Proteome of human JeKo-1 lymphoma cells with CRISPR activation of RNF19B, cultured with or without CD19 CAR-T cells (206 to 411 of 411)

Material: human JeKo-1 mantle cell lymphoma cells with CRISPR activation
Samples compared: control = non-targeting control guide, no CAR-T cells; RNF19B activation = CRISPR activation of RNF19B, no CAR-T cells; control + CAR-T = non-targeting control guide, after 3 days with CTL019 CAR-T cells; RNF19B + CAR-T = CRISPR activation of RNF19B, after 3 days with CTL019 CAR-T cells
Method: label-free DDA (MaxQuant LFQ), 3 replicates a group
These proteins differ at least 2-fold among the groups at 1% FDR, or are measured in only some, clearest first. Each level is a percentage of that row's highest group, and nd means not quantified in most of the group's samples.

Gene	Accession	control	RNF19B activation	control + CAR-T	RNF19B + CAR-T
PRAME	P78395	89	100	37	24
ST14	Q9Y5Y6	89	100	42	46
TMEM109	Q9BVC6	85	38	100	26
DTX3L	Q8TDB6	53	44	100	80
EHBP1L1	Q8N3D4	77	100	43	36
TLE5	Q08117	62	100	30	26
FDFT1	P37268	100	67	51	36
LYSMD2	Q8IV50	39	38	90	100
NDUFA12	Q9UI09	100	99	62	33
UBL5	Q9BZL1	100	88	53	36
CAT	P04040	80	100	46	54
CSTB	P04080	41	43	76	100
TSC2	P49815	100	77	72	28
PSMB5	P28074	94	100	44	47
RRM2	P31350	100	95	38	51
CASP7	P55210	43	47	90	100
COA3	Q9Y2R0	100	45	63	29
TNFAIP8	O95379	27	46	100	81
PARP12	Q9H0J9	nd	28	100	37
MT-ND4	P03905	100	33	24	33
NUFIP2	Q7Z417	52	45	98	100
GPM6A	P51674	49	100	24	44
CASP2	P42575	85	100	43	44
AFF3	P51826	51	97	29	100
SLC39A10	Q9ULF5	100	84	37	58
BET1L	Q9NYM9	42	37	84	100
SLC25A10	Q9UBX3	100	94	51	33
CDCA3	Q99618	84	100	62	35
IMPA2	O14732	96	100	31	nd
PLD4	Q96BZ4	87	100	39	55
NDUFB7	P17568	68	100	60	37
SPC25	Q9HBM1	88	100	44	47
SRSF4	Q08170	100	68	49	26
CRIP1	P50238	100	69	44	41
FAM3C	Q92520	48	42	100	90
RALA	P11233	100	67	73	42
NRP2	O60462	nd	38	32	100
FHL3	Q13643	53	36	100	71
NCAPH2	Q6IBW4	60	100	45	36
STAT3	P40763	47	46	100	86
APOBEC3C	Q9NRW3	100	67	59	44
CRELD2	Q6UXH1	nd	35	77	100
PARL	Q9H300	100	63	60	27
UQCRQ	O14949	100	97	75	38
GLRX5	Q86SX6	39	53	86	100
PSME2	Q9UL46	47	54	100	87
H1-6	P22492	100	34	53	26
OSBPL2	Q9H1P3	100	89	44	44
GNG7	O60262	57	100	35	43
PEG10	Q86TG7	89	100	43	46
RASSF2	P50749	54	49	100	97
CDKN2A	P42771	53	49	90	100
STMN1	P16949	95	100	39	42
TCF4	P15884	88	100	46	42
CISD1	Q9NZ45	44	57	100	68
ZNF195	O14628	100	66	35	42
SNX11	Q9Y5W9	64	34	100	94
AIFM2	Q9BRQ8	30	nd	100	nd
LIMA1	Q9UHB6	48	46	100	68
PPP2R5B	Q15173	52	43	100	83
MFN1	Q8IWA4	42	41	100	99
MAP3K1	Q13233	100	88	34	39
ARHGDIB	P52566	92	100	46	49
SPC24	Q8NBT2	81	100	45	40
SAMSN1	Q9NSI8	56	34	100	88
FADS1	O60427	100	59	77	29
DESI1	Q6ICB0	29	44	100	81
RBM4B	Q9BQ04	92	100	56	35
KIF22	Q14807	100	82	47	35
HELLS	Q9NRZ9	100	77	50	41
ATG2B	Q96BY7	100	79	48	44
EEF2K	O00418	100	80	39	56
PARP9	Q8IXQ6	42	35	100	78
TMT1A	Q9H8H3	100	97	44	54
RHOC	P08134	54	53	100	36
TRIM22	Q8IYM9	82	50	100	92
CCDC82	Q8N4S0	100	78	58	39
BAZ1A	Q9NRL2	64	40	100	74
THTPA	Q9BU02	45	58	93	100
DHFR	P00374	92	100	47	55
FBXO2	Q9UK22	38	53	47	100
RPS5	P46782	100	78	84	44
ATP5IF1	Q9UII2	100	70	43	31
CEP131	Q9UPN4	98	100	40	46
GAMT	Q14353	61	100	38	55
HLA-DQB1	P01920	66	40	100	94
ABCB6	Q9NP58	56	48	99	100
SLC25A22	Q9H936	44	43	100	70
TMED5	Q9Y3A6	62	36	99	100
RPL11	P62913	100	81	88	47
CYBB	P04839	100	97	55	42
RAD51	Q06609	100	56	39	35
TAX1BP1	Q86VP1	nd	34	87	100
NIBAN3	Q86XR2	100	90	49	44
CRABP1	P29762	86	100	60	37
PPP2R5C	Q13362	99	100	46	44
RIPK2	O43353	nd	42	92	100
VPS52	Q8N1B4	100	85	55	43
KIF15	Q9NS87	86	100	47	51
NDUFAF2	Q8N183	100	67	60	36
HSPB1	P04792	81	100	47	93
CRABP2	P29373	nd	nd	43	100
BLNK	Q8WV28	100	74	56	48
SYF2	O95926	67	100	33	47
DAGLB	Q8NCG7	95	100	46	45
RALB	P11234	nd	nd	100	40
MEF2D	Q14814	91	100	48	54
SPG7	Q9UQ90	100	46	51	39
TRUB2	O95900	66	53	100	38
ITPR2	Q14571	100	94	59	35
GOSR1	O95249	74	50	100	86
SQLE	Q14534	59	38	100	69
GGA2	Q9UJY4	82	100	56	48
ATF7IP	Q6VMQ6	79	100	41	64
IKZF1	Q13422	93	100	51	44
YPEL5	P62699	40	46	100	97
SLC39A14	Q15043	64	41	100	98
UBFD1	O14562	48	68	91	100
BHLHA15	Q7RTS1	37	nd	100	62
TICAM2/TMED7	Q86XR7	65	46	90	100
FBXW11	Q9UKB1	71	100	45	58
HLA-B	P01889	53	47	100	82
PRKD2	Q9BZL6	53	50	100	75
GNPDA1	P46926	50	63	73	100
MTMR1	Q13613	76	100	50	57
LACTB2	Q53H82	43	53	62	100
COMTD1	Q86VU5	100	80	66	47
LMAN1	P49257	63	49	100	78
CLPTM1	O96005	100	44	98	37
NEU1	Q99519	36	41	100	82
C9orf78	Q9NZ63	100	77	57	41
PIK3C2B	O00750	100	89	50	47
CTSD	P07339	44	58	86	100
WDR76	Q9H967	100	87	44	47
NDUFB10	O96000	100	84	60	44
MOSPD2	Q8NHP6	56	40	100	70
MAX	P61244	77	61	100	46
LYAR	Q9NX58	62	41	100	92
LASP1	Q14847	100	80	48	38
EMC8	O43402	41	69	81	100
PHACTR4	Q8IZ21	100	56	36	44
TUBB6	Q9BUF5	50	88	55	100
DLG3	Q92796	72	100	41	42
ARK2N	Q96B23	56	50	85	100
SELENOH	Q8IZQ5	44	53	100	90
FCGR2B	P31994	97	100	72	46
GRAP/GRAPL	Q13588	74	100	45	53
TXNL4B	Q9NX01	43	51	77	100
PPT1	P50897	47	59	77	100
WNK1	Q9H4A3	100	90	63	47
FNBP1	Q96RU3	45	39	100	74
RNASEH2B	Q5TBB1	100	70	57	48
PIGT	Q969N2	73	40	100	51
RPS10	A0A1W2PQS6	100	64	53	41
CYBA	P13498	100	84	61	40
GPSM3	Q9Y4H4	47	51	100	90
INTS12	Q96CB8	60	44	100	89
CD59	P13987	54	49	81	100
PHF8	Q9UPP1	100	72	59	46
GLMP	Q8WWB7	45	43	84	100
TACC1	O75410	47	46	100	83
HIRIP3	Q9BW71	100	71	58	47
MLF2	Q15773	80	100	57	40
SMIM12	Q96EX1	100	80	77	48
PDCD2	Q16342	46	48	73	100
ZNHIT3	Q15649	100	86	48	66
LMAN2	Q12907	60	46	100	68
TPX2	Q9ULW0	100	79	48	45
CHKA	P35790	92	100	46	77
CPTP	Q5TA50	86	100	45	51
APOO	Q9BUR5	82	100	76	47
IKBKB	O14920	100	93	42	49
DENND1C	Q8IV53	100	75	65	49
TNRC6B	Q9UPQ9	44	60	100	83
RPP14	O95059	55	43	69	100
RPL37A	P61513	100	47	55	43
KIF4A	O95239	100	78	69	44
FOXP1	Q9H334	81	100	49	75
RER1	O15258	70	48	100	90
SSBP2/SSBP3	P81877	83	100	nd	50
ASCC3	Q8N3C0	100	49	91	82
TSTD1	Q8NFU3	100	81	51	45
NCLN	Q969V3	66	45	100	70
DHRS1	Q96LJ7	89	100	62	45
HLA-DRB1	P01911	45	53	85	100
CEP41	Q9BYV8	85	100	62	49
XIRP1	Q702N8	nd	nd	100	45
RILPL2	Q969X0	64	48	82	100
CLIP2	Q9UDT6	87	100	45	64
ZWINT	O95229	45	100	nd	nd
NCOA7	Q8NI08	49	79	100	77
TMEM87A	Q8NBN3	65	49	79	100
DGKH	Q86XP1	53	47	65	100
TYK2	P29597	100	71	59	46
GMEB2	Q9UKD1	79	100	88	46
RACGAP1	Q9H0H5	100	81	54	47
LGMN	Q99538	46	68	58	100
ETV6	P41212	87	100	75	50
ENDOG	Q14249	90	100	46	73
THUMPD2	Q9BTF0	100	99	47	49
NFKBIB	Q15653	50	100	47	66
TOX2	Q96NM4	65	48	100	76
POLR3G	O15318	nd	48	94	100
MRPL14	Q6P1L8	100	72	58	49
IMPDH1	P20839	52	49	52	100
NSDHL	Q15738	100	73	61	50